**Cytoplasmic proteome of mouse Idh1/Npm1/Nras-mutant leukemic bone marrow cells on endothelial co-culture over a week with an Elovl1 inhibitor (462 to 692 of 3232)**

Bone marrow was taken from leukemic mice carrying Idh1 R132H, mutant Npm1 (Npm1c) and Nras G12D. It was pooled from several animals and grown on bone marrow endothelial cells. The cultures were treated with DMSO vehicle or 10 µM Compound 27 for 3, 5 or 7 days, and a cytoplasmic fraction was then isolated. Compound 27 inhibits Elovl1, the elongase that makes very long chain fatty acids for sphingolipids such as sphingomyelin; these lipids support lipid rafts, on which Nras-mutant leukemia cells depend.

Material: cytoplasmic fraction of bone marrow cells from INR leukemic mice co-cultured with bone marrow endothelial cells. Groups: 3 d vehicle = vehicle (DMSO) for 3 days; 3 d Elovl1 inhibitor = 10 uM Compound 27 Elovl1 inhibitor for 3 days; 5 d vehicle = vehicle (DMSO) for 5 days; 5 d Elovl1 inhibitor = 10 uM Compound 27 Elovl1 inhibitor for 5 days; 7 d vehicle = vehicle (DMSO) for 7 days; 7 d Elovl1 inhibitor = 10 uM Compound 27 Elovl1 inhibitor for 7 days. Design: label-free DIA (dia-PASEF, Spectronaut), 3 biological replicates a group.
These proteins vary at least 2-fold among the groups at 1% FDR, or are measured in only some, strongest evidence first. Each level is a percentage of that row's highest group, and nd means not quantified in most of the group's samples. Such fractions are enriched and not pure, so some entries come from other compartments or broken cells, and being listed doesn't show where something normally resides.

| gene name | protein name | 3 d vehicle | 3 d Elovl1 inhibitor | 5 d vehicle | 5 d Elovl1 inhibitor | 7 d vehicle | 7 d Elovl1 inhibitor |
| --- | --- | --- | --- | --- | --- | --- | --- |
| Cdk1 | Cyclin-dependent kinase 1 | 100 | 94 | 85 | 66 | 50 | 28 |
| Chtf18 | Chromosome transmission fidelity protein 18 homolog | 100 | 75 | 79 | 46 | 48 | 27 |
| Mad2l1 | Mitotic spindle assembly checkpoint protein MAD2A | 100 | 97 | 67 | 52 | 37 | 23 |
| Matk | Megakaryocyte-associated tyrosine-protein kinase | 100 | 43 | 67 | 10 | 52 | 36 |
| Inpp5j | Phosphatidylinositol 4,5-bisphosphate 5-phosphatase A | 31 | 28 | 55 | 56 | 100 | 93 |
| Mettl4 | N(6)-adenine-specific methyltransferase METTL4 | 100 | 73 | 69 | 36 | 32 | 22 |
| Wrnip1 | ATPase WRNIP1 | 100 | 78 | 75 | 42 | 51 | 28 |
| Smcr8 | Guanine nucleotide exchange protein SMCR8 | 30 | 36 | 37 | 71 | 59 | 100 |
| Kat8 | Histone acetyltransferase KAT8 | 100 | 90 | 62 | 44 | 37 | 20 |
| Parp4 | Protein mono-ADP-ribosyltransferase PARP4 | 30 | 36 | 47 | 74 | 78 | 100 |
| Sass6 | Spindle assembly abnormal protein 6 homolog | 100 | 94 | 71 | 56 | 39 | 24 |
| Pimreg | Protein PIMREG | 100 | 71 | 16 | 21 | nd | nd |
| Rnasel | 2-5A-dependent ribonuclease | 29 | 28 | 49 | 62 | 85 | 100 |
| Gns | N-acetylglucosamine-6-sulfatase | 21 | 36 | 32 | 81 | 53 | 100 |
| Ccdc15 | Coiled-coil domain-containing protein 15 | 24 | 22 | 17 | 20 | 11 | 100 |
| Kctd12 | BTB/POZ domain-containing protein KCTD12 | 29 | 29 | 25 | 59 | 39 | 100 |
| Atrip | ATR-interacting protein | 100 | 68 | 70 | 38 | 45 | 23 |
| Kif4 | Chromosome-associated kinesin KIF4 | 100 | 89 | 48 | 39 | 27 | 23 |
| Eed | Polycomb protein EED | 100 | 94 | 61 | 50 | 37 | 27 |
| Pals2 | Protein PALS2 | 100 | 77 | 85 | 49 | 61 | 31 |
| Rrp12 | RRP12-like protein | 100 | 100 | 63 | 53 | 44 | 30 |
| Ftl1 | Ferritin light chain 1 | 27 | 51 | 57 | 96 | 93 | 100 |
| Gusb | Beta-glucuronidase | 25 | 43 | 67 | 90 | 93 | 100 |
| Msn | Moesin | 34 | 32 | 50 | 70 | 90 | 100 |
| Mcm8 | DNA helicase MCM8 | 100 | 78 | 55 | 35 | 30 | 20 |
| Baz1a | Bromodomain adjacent to zinc finger domain protein 1A | 89 | 100 | 33 | 42 | 18 | 19 |
| Znf24 | Zinc finger protein 24 | 100 | 72 | 31 | 34 | 16 | 29 |
| Zc3h12d | Probable ribonuclease ZC3H12D | 26 | 28 | 49 | 70 | 94 | 100 |
| Lrrc41 | Leucine-rich repeat-containing protein 41 | 100 | 85 | 57 | 50 | 34 | 29 |
| Rnaseh2b | Ribonuclease H2 subunit B | 100 | 72 | 81 | 41 | 52 | 25 |
| Utp20 | Small subunit processome component 20 homolog | 85 | 100 | 33 | 33 | 20 | 21 |
| Zc4h2 | Zinc finger C4H2 domain-containing protein | 100 | 64 | 60 | 29 | 32 | 21 |
| Cmpk2 | UMP-CMP kinase 2, mitochondrial | 28 | 34 | 36 | 68 | 60 | 100 |
| Syce2 | Synaptonemal complex central element protein 2 | 75 | 100 | 31 | 46 | 29 | 21 |
| Ckap2l | Cytoskeleton-associated protein 2-like | 100 | 86 | 56 | 55 | 27 | 21 |
| Dcaf1 | DDB1- and CUL4-associated factor 1 | 100 | 80 | 75 | 41 | 52 | 29 |
| Prmt7 | Protein arginine N-methyltransferase 7 | 100 | 98 | 73 | 59 | 46 | 30 |
| Cenpv | Centromere protein V | 100 | 89 | 67 | 30 | 45 | 22 |
| Cdk7 | Cyclin-dependent kinase 7 | 92 | 100 | 61 | 52 | 46 | 30 |
| LRWD1 | Leucine-rich repeat and WD repeat-containing protein 1 | 97 | 100 | 47 | 45 | 32 | 22 |
| Srxn1 | Sulfiredoxin-1 | 18 | 26 | 25 | 69 | 32 | 100 |
| Hpcal1 | Hippocalcin-like protein 1 | 32 | 44 | 47 | 82 | 77 | 100 |
| Ace | Angiotensin-converting enzyme | 48 | 100 | 29 | 55 | 16 | 31 |
| Mmrn2 | Multimerin-2 | 47 | 100 | 20 | 52 | 19 | 37 |
| Fip1l1 | Pre-mRNA 3'-end-processing factor FIP1 | 100 | 81 | 71 | 44 | 41 | 25 |
| Bcat1 | Branched-chain-amino-acid aminotransferase, cytosolic | 99 | 100 | 60 | 69 | 31 | 33 |
| Dctd | Deoxycytidylate deaminase | 100 | 76 | 64 | 57 | 43 | 26 |
| Ccar1 | Cell division cycle and apoptosis regulator protein 1 | 100 | 81 | 57 | 46 | 31 | 25 |
| Klf13 | Krueppel-like factor 13 | 100 | 76 | 46 | 42 | 20 | 15 |
| Suds3 | Sin3 histone deacetylase corepressor complex component SDS3 | 100 | 90 | 67 | 47 | 48 | 23 |
| Bcl2l1 | Bcl-2-like protein 1 | 27 | 25 | 29 | 67 | 67 | 100 |
| Tacc3 | Transforming acidic coiled-coil-containing protein 3 | 100 | 90 | 65 | 58 | 34 | 26 |
| Kdm4c | Lysine-specific demethylase 4C | 100 | 80 | 47 | 45 | 29 | 26 |
| Nusap1 | Nucleolar and spindle-associated protein 1 | 100 | 80 | 76 | 49 | 35 | 23 |
| Pkm | Pyruvate kinase PKM | 32 | 31 | 56 | 64 | 87 | 100 |
| Dpf2 | Zinc finger protein ubi-d4 | 100 | 94 | 29 | 33 | 20 | 19 |
| Ifi204 | Interferon-activable protein 204 | 23 | 27 | 42 | 57 | 83 | 100 |
| Cd63 | CD63 antigen | 60 | 100 | 29 | 80 | 21 | 41 |
| Rnaseh2c | Ribonuclease H2 subunit C | 100 | 69 | 76 | 42 | 60 | 24 |
| Vrk1 | Serine/threonine-protein kinase VRK1 | 100 | 66 | 68 | 34 | 42 | 23 |
| Shcbp1 | SHC SH2 domain-binding protein 1 | 96 | 100 | 78 | 68 | 50 | 28 |
| Sparc | SPARC | 24 | 44 | 34 | 75 | 42 | 100 |
| Rlim | E3 ubiquitin-protein ligase RLIM | 97 | 100 | 75 | 65 | 27 | 25 |
| Top2a | DNA topoisomerase 2-alpha | 82 | 100 | 50 | 49 | 27 | 22 |
| Nceh1 | Neutral cholesterol ester hydrolase 1 | 16 | 45 | 12 | 47 | 15 | 100 |
| Dnase2 | Deoxyribonuclease-2-alpha | 26 | 62 | 56 | 100 | 55 | 99 |
| Smox | Spermine oxidase | 26 | 38 | 50 | 86 | 76 | 100 |
| Man2b1 | Lysosomal alpha-mannosidase | 29 | 43 | 71 | 77 | 100 | 83 |
| Usp37 | Ubiquitin carboxyl-terminal hydrolase 37 | 100 | 98 | 32 | 39 | 29 | 19 |
| Sowahc | Ankyrin repeat domain-containing protein SOWAHC | 27 | 34 | 57 | 77 | 98 | 100 |
| Runx2 | Runt-related transcription factor 2 | 100 | 75 | 36 | 40 | 29 | 23 |
| Riok2 | Serine/threonine-protein kinase RIO2 | 89 | 100 | 63 | 59 | 34 | 27 |
| Isg15 | Ubiquitin-like protein ISG15 | 24 | 52 | 25 | 100 | 49 | 100 |
| S100a11 | Protein S100-A11 | 31 | 31 | 60 | 65 | 96 | 100 |
| Blm | RecQ-like DNA helicase BLM | 100 | 85 | 66 | 39 | 44 | 25 |
| Pgk1 | Phosphoglycerate kinase 1 | 32 | 35 | 55 | 66 | 88 | 100 |
| Procr | Endothelial protein C receptor | 22 | 45 | 21 | 72 | 35 | 100 |
| Ash2l | Set1/Ash2 histone methyltransferase complex subunit ASH2 | 100 | 75 | 76 | 41 | 46 | 26 |
| Pitpnm1 | Membrane-associated phosphatidylinositol transfer protein 1 | 39 | 33 | 55 | 58 | 100 | 98 |
| Topbp1 | DNA topoisomerase 2-binding protein 1 | 100 | 79 | 48 | 33 | 33 | 24 |
| Sympk | Symplekin | 100 | 80 | 62 | 42 | 46 | 29 |
| Tada1 | Transcriptional adapter 1 | 100 | 94 | 64 | 47 | 43 | 24 |
| Rfc5 | Replication factor C subunit 5 | 100 | 85 | 78 | 46 | 47 | 28 |
| Enpp4 | Bis(5'-adenosyl)-triphosphatase enpp4 | 24 | 48 | 37 | 100 | 41 | 89 |
| Prxl2b | Prostamide/prostaglandin F synthase | 29 | 29 | 34 | 52 | 55 | 100 |
| Lyst | Lysosomal-trafficking regulator | 32 | 37 | 52 | 79 | 73 | 100 |
| Mnat1 | CDK-activating kinase assembly factor MAT1 | 100 | 93 | 67 | 55 | 39 | 29 |
| Trim36 | E3 ubiquitin-protein ligase Trim36 | 28 | 36 | 24 | 81 | 53 | 100 |
| Pmf1 | Polyamine-modulated factor 1 | 100 | 74 | 50 | 38 | 29 | 27 |
| Sgip1 | SH3-containing GRB2-like protein 3-interacting protein 1 | 58 | 32 | 100 | 34 | 71 | 23 |
| Tpx2 | Targeting protein for Xklp2 | 100 | 91 | 56 | 48 | 26 | 18 |
| S100a6 | Protein S100-A6 | 24 | 27 | 37 | 64 | 100 | 96 |
| Lztfl1 | Leucine zipper transcription factor-like protein 1 | 33 | 35 | 44 | 68 | 62 | 100 |
| Ddx21 | Nucleolar RNA helicase 2 | 93 | 100 | 72 | 41 | 41 | 25 |
| Lpl | Lipoprotein lipase | 22 | 17 | 15 | 58 | 57 | 100 |
| Cln5 | Bis(monoacylglycero)phosphate synthase CLN5 | 24 | 41 | 48 | 91 | 58 | 100 |
| Knl1 | Outer kinetochore KNL1 complex subunit KNL1 | 100 | 80 | 47 | 41 | 24 | 21 |
| Yeats2 | YEATS domain-containing protein 2 | 100 | 91 | 28 | 42 | 22 | 19 |
| Phf10 | PHD finger protein 10 | 79 | 100 | 44 | 45 | 34 | 23 |
| Smu1 | WD40 repeat-containing protein SMU1 | 100 | 91 | 69 | 49 | 50 | 30 |
| Enpp5 | Ectonucleotide pyrophosphatase/phosphodiesterase family member 5 | 31 | 60 | 29 | 94 | 39 | 100 |
| Fus | RNA-binding protein FUS | 100 | 97 | 74 | 74 | 37 | 23 |
| Rrbp1 | Ribosome-binding protein 1 | 27 | 42 | 44 | 80 | 50 | 100 |
| Dnttip1 | Deoxynucleotidyltransferase terminal-interacting protein 1 | 100 | 88 | 46 | 35 | 26 | 23 |
| Map4k1 | Mitogen-activated protein kinase kinase kinase kinase 1 | 100 | 78 | 85 | 52 | 64 | 29 |
| Rad51ap1 | RAD51-associated protein 1 | 100 | 96 | 69 | 39 | 43 | 21 |
| Bod1l | Biorientation of chromosomes in cell division protein 1-like 1 | 100 | 79 | 61 | 41 | 35 | 25 |
| Stat1 | Signal transducer and activator of transcription 1 | 34 | 41 | 41 | 82 | 65 | 100 |
| Med19 | Mediator of RNA polymerase II transcription subunit 19 | 15 | 16 | 28 | 29 | 85 | 100 |
| Samhd1 | Deoxynucleoside triphosphate triphosphohydrolase SAMHD1 | 33 | 32 | 43 | 54 | 77 | 100 |
| Desi1 | Desumoylating isopeptidase 1 | 100 | 71 | 61 | 51 | 27 | 14 |
| Pld3 | 5'-3' exonuclease PLD3 | 26 | 45 | 35 | 85 | 54 | 100 |
| Flna | Filamin-A | 36 | 33 | 50 | 69 | 87 | 100 |
| Kif14 | Kinesin-like protein KIF14 | 100 | 71 | 73 | 45 | 42 | 28 |
| Cpsf1 | Cleavage and polyadenylation specificity factor subunit 1 | 100 | 84 | 62 | 45 | 44 | 30 |
| Gsr | Glutathione reductase, mitochondrial | 42 | 29 | 83 | 59 | 100 | 65 |
| Cd93 | Complement component C1q receptor | 18 | 46 | 37 | 86 | 64 | 100 |
| Rgs12 | Regulator of G-protein signaling 12 | 100 | 72 | 71 | 45 | 33 | 24 |
| Mlh1 | DNA mismatch repair protein Mlh1 | 100 | 87 | 76 | 49 | 53 | 30 |
| Jund | Transcription factor JunD | 71 | 100 | 26 | 51 | 16 | 24 |
| Rrp15 | RRP15-like protein | 100 | 99 | 52 | 40 | 42 | 24 |
| Ggh | Gamma-glutamyl hydrolase | 26 | 37 | 63 | 75 | 93 | 100 |
| Ppm1h | Protein phosphatase 1H | 27 | 32 | 39 | 71 | 60 | 100 |
| Kntc1 | Kinetochore-associated protein 1 | 100 | 89 | 75 | 66 | 51 | 34 |
| Usp1 | Ubiquitin carboxyl-terminal hydrolase 1 | 100 | 90 | 43 | 39 | 32 | 22 |
| Stmn1 | Stathmin | 100 | 76 | 82 | 55 | 54 | 33 |
| C1qbp | Complement component 1 Q subcomponent-binding protein, mitochondrial | 55 | 93 | 76 | 100 | 15 | 25 |
| Rnf13 | E3 ubiquitin-protein ligase RNF13 | 21 | 46 | 43 | 75 | 67 | 100 |
| Ifitm2 | Interferon-induced transmembrane protein 2 | 58 | 100 | 22 | 63 | 28 | 45 |
| Rmi2 | RecQ-mediated genome instability protein 2 | 100 | 78 | 55 | 54 | 37 | 25 |
| Sort1 | Sortilin | 66 | 53 | 100 | 35 | 83 | 30 |
| Smarca2 | SWI/SNF-related matrix-associated actin-dependent regulator of chromatin subfamily A member 2 | 100 | 88 | 36 | 35 | 19 | 27 |
| Esf1 | ESF1 homolog | 100 | 97 | 80 | 63 | 53 | 27 |
| Arrb1 | Beta-arrestin-1 | 33 | 33 | 55 | 66 | 100 | 96 |
| Ero1a | ERO1-like protein alpha | 27 | 41 | 67 | 82 | 90 | 100 |
| Il4i1 | L-amino-acid oxidase | 21 | 27 | 32 | 58 | 65 | 100 |
| Arhgef39 | Rho guanine nucleotide exchange factor 39 | 100 | 98 | 60 | 46 | 15 | nd |
| Slc37a2 | Glucose-6-phosphate exchanger SLC37A2 | nd | 11 | nd | 24 | 37 | 100 |
| Sin3a | Paired amphipathic helix protein Sin3a | 100 | 83 | 70 | 44 | 42 | 24 |
| Fam107b | Protein FAM107B | 100 | 72 | 98 | 57 | 73 | 33 |
| Spin1 | Spindlin-1 | 100 | 77 | 53 | 40 | 36 | 27 |
| Pole2 | DNA polymerase epsilon subunit 2 | 100 | 87 | 59 | 46 | 39 | 25 |
| Tmem176b | Transmembrane protein 176B | 50 | 100 | 23 | 87 | 28 | 64 |
| Disp2 | Protein dispatched homolog 2 | 72 | 100 | 39 | 58 | 20 | 38 |
| Wee1 | Wee1-like protein kinase | 100 | 92 | 42 | 38 | 27 | 25 |
| Gla | Alpha-galactosidase A | 24 | 45 | 51 | 80 | 79 | 100 |
| Ik | Protein Red | 100 | 72 | 60 | 41 | 39 | 24 |
| Cggbp1 | CGG triplet repeat-binding protein 1 | 100 | 74 | 72 | 44 | 49 | 26 |
| Morf4l1 | Mortality factor 4-like protein 1 | 97 | 100 | 62 | 48 | 45 | 26 |
| Glb1 | Beta-galactosidase | 28 | 41 | 69 | 82 | 91 | 100 |
| Impact | Protein IMPACT | 30 | 39 | 38 | 71 | 61 | 100 |
| C5ar1 | C5a anaphylatoxin chemotactic receptor 1 | 21 | 30 | 23 | 63 | 56 | 100 |
| Dnase1l1 | Deoxyribonuclease-1-like 1 | 24 | 27 | 38 | 53 | 89 | 100 |
| FRRS1 | Ferric-chelate reductase 1 | 25 | 33 | 63 | 71 | 100 | 70 |
| Vcam1 | Vascular cell adhesion protein 1 | 23 | 36 | 25 | 100 | 35 | 78 |
| Rfc1 | Replication factor C subunit 1 | 100 | 87 | 78 | 43 | 40 | 26 |
| B3gnt8 | UDP-GlcNAc:betaGal beta-1,3-N-acetylglucosaminyltransferase 8 | 24 | 28 | 50 | 49 | 82 | 100 |
| Gtf3c1 | General transcription factor 3C polypeptide 1 | 100 | 96 | 50 | 49 | 28 | 31 |
| Atp6v1e1 | V-type proton ATPase subunit E 1 | 36 | 35 | 54 | 68 | 91 | 100 |
| Rcc2 | Protein RCC2 | 100 | 69 | 66 | 40 | 43 | 25 |
| Mtss1 | Protein MTSS 1 | 35 | 30 | 36 | 76 | 78 | 100 |
| Syk | Tyrosine-protein kinase SYK | 37 | 34 | 41 | 69 | 63 | 100 |
| Apbb1ip | Amyloid beta A4 precursor protein-binding family B member 1-interacting protein | 33 | 40 | 42 | 78 | 79 | 100 |
| Tecpr1 | Tectonin beta-propeller repeat-containing protein 1 | 31 | 39 | 43 | 65 | 72 | 100 |
| Dop1b | Protein DOP1B | 37 | 32 | 53 | 68 | 93 | 100 |
| Lamp1 | Lysosome-associated membrane glycoprotein 1 | 27 | 56 | 35 | 97 | 50 | 100 |
| Gnl3 | Guanine nucleotide-binding protein-like 3 | 100 | 98 | 56 | 45 | 38 | 27 |
| Ubtf | Nucleolar transcription factor 1 | 100 | 78 | 55 | 41 | 35 | 27 |
| Usp22 | Ubiquitin carboxyl-terminal hydrolase 22 | 100 | 96 | 61 | 40 | 45 | 27 |
| Npm3 | Nucleoplasmin-3 | 100 | 89 | 67 | 50 | 45 | 26 |
| Prpf40a | Pre-mRNA-processing factor 40 homolog A | 100 | 83 | 64 | 46 | 39 | 27 |
| Pxdn | Peroxidasin homolog | 34 | 61 | 28 | 100 | 25 | 94 |
| Tespa1 | Protein TESPA1 | 100 | 74 | 44 | 25 | 21 | 19 |
| Prpf38b | Pre-mRNA-splicing factor 38B | 100 | 96 | 92 | 68 | 54 | 29 |
| Il2rg | Cytokine receptor common subunit gamma | 22 | 58 | 35 | 100 | 55 | 95 |
| Cd244 | Natural killer cell receptor 2B4 | 27 | 29 | 67 | 55 | 100 | 67 |
| Abr | Active breakpoint cluster region-related protein | 35 | 39 | 43 | 74 | 66 | 100 |
| Tbc1d2 | TBC1 domain family member 2A | 30 | 33 | 38 | 64 | 63 | 100 |
| Niban2 | Protein Niban 2 | 32 | 31 | 43 | 69 | 77 | 100 |
| Mospd2 | Motile sperm domain-containing protein 2 | 31 | 37 | 42 | 63 | 59 | 100 |
| Hoxb9 | Homeobox protein Hox-B9 | 100 | 66 | 67 | 35 | 44 | 20 |
| Cpsf7 | Cleavage and polyadenylation specificity factor subunit 7 | 100 | 89 | 76 | 62 | 37 | 28 |
| Samd1 | Sterile alpha motif domain-containing protein 1 | 100 | 78 | 40 | 38 | 24 | 24 |
| Naga | Alpha-N-acetylgalactosaminidase | 26 | 34 | 57 | 67 | 90 | 100 |
| Cenpe | Centromere-associated protein E | 96 | 100 | 60 | 60 | 36 | 30 |
| Bag2 | BAG family molecular chaperone regulator 2 | 100 | 79 | 68 | 48 | 47 | 30 |
| Tpm4 | Tropomyosin alpha-4 chain | 31 | 36 | 51 | 82 | 79 | 100 |
| Ostf1 | Osteoclast-stimulating factor 1 | 32 | 32 | 62 | 69 | 90 | 100 |
| Col4a2 | Collagen alpha-2(IV) chain | 25 | 42 | 25 | 65 | 28 | 100 |
| Esd | S-formylglutathione hydrolase | 29 | 29 | 46 | 59 | 79 | 100 |
| Cdk18 | Cyclin-dependent kinase 18 | 22 | 42 | 21 | 97 | 33 | 100 |
| Srsf9 | Serine/arginine-rich splicing factor 9 | 100 | 90 | 59 | 45 | 38 | 27 |
| Snrpc | U1 small nuclear ribonucleoprotein C | 100 | 70 | 85 | 52 | 38 | 23 |
| Wdr1 | WD repeat-containing protein 1 | 38 | 35 | 52 | 69 | 87 | 100 |
| Nop58 | Nucleolar protein 58 | 100 | 98 | 61 | 47 | 40 | 30 |
| Serpinb8 | Serpin B8 | 23 | 16 | 21 | 54 | 54 | 100 |
| Grap2 | GRB2-related adaptor protein 2 | 38 | 55 | 29 | 97 | 35 | 100 |
| Pold2 | DNA polymerase delta subunit 2 | 100 | 81 | 74 | 43 | 61 | 31 |
| Pgm1 | Phosphoglucomutase-1 | 35 | 33 | 61 | 66 | 93 | 100 |
| Ccnh | Cyclin-H | 98 | 100 | 65 | 57 | 44 | 32 |
| Mrfap1 | MORF4 family-associated protein 1 | 100 | 95 | 47 | 50 | 35 | 28 |
| Msh3 | DNA mismatch repair protein Msh3 | 100 | 70 | 53 | 29 | 29 | 20 |
| Hspg2 | Basement membrane-specific heparan sulfate proteoglycan core protein | 25 | 48 | 25 | 62 | 23 | 100 |
| Cand2 | Cullin-associated NEDD8-dissociated protein 2 | 100 | 91 | 73 | 54 | 45 | 32 |
| Prpf40b | Pre-mRNA-processing factor 40 homolog B | 99 | 100 | 63 | 53 | 40 | 24 |
| Leng9 | Leukocyte receptor cluster member 9 | 24 | 24 | 36 | 60 | 58 | 100 |
| Rbbp7 | Histone-binding protein RBBP7 | 100 | 98 | 62 | 56 | 40 | 30 |
| Plekha7 | Pleckstrin homology domain-containing family A member 7 | 100 | 67 | 60 | 41 | 40 | 23 |
| Lrrc58 | Leucine-rich repeat-containing protein 58 | 31 | 46 | 19 | 62 | 41 | 100 |
| Dpp7 | Dipeptidyl peptidase 2 | 26 | 32 | 41 | 73 | 58 | 100 |
| Fkbp1b | Peptidyl-prolyl cis-trans isomerase FKBP1B | 31 | 24 | 52 | 41 | 84 | 100 |
| Arid2 | AT-rich interactive domain-containing protein 2 | 100 | 82 | 35 | 29 | 23 | 27 |
| Fancd2 | Fanconi anemia group D2 protein homolog | 100 | 70 | 56 | 31 | 31 | 27 |
| Snrpa | U1 small nuclear ribonucleoprotein A | 100 | 85 | 84 | 58 | 44 | 28 |
| Mcrs1 | Microspherule protein 1 | 100 | 90 | 62 | 44 | 38 | 26 |
| Ifit1 | Antiviral innate immune response effector IFIT1 | 18 | 34 | 18 | 78 | 37 | 100 |
| Nmrk1 | Nicotinamide riboside kinase 1 | 34 | 31 | 67 | 56 | 100 | 86 |
| Ceacam1 | Cell adhesion molecule CEACAM1 | 25 | 34 | 51 | 70 | 97 | 100 |
| Trps1 | Zinc finger transcription factor Trps1 | 100 | 82 | 17 | 33 | 20 | 22 |
| Aif1l | Allograft inflammatory factor 1-like | 100 | 85 | 54 | 42 | 40 | 27 |
| Snx32 | Sorting nexin-32 | 34 | 19 | 46 | 57 | 77 | 100 |
| Lacc1 | Purine nucleoside phosphorylase LACC1 | 34 | 39 | 39 | 100 | 62 | 99 |
| Adss1 | Adenylosuccinate synthetase isozyme 1 | 40 | 32 | 71 | 44 | 100 | 73 |
| Fli1 | Friend leukemia integration 1 transcription factor | 100 | 87 | 62 | 50 | 43 | 28 |
| Slc16a3 | Monocarboxylate transporter 4 | 26 | 31 | 62 | 75 | 86 | 100 |
| Atp6v1d | V-type proton ATPase subunit D | 38 | 35 | 56 | 67 | 94 | 100 |
| Cdc7 | Cell division cycle 7-related protein kinase | 100 | 66 | 27 | 23 | 17 | nd |
| Dido1 | Death-inducer obliterator 1 | 100 | 71 | 59 | 41 | 41 | 25 |
| Clec5a | C-type lectin domain family 5 member A | 24 | 23 | 65 | 61 | 100 | 87 |
| Lgals3bp | Galectin-3-binding protein | 29 | 54 | 49 | 100 | 51 | 86 |
| Sgpl1 | Sphingosine-1-phosphate lyase 1 | 13 | 34 | 13 | 28 | 21 | 100 |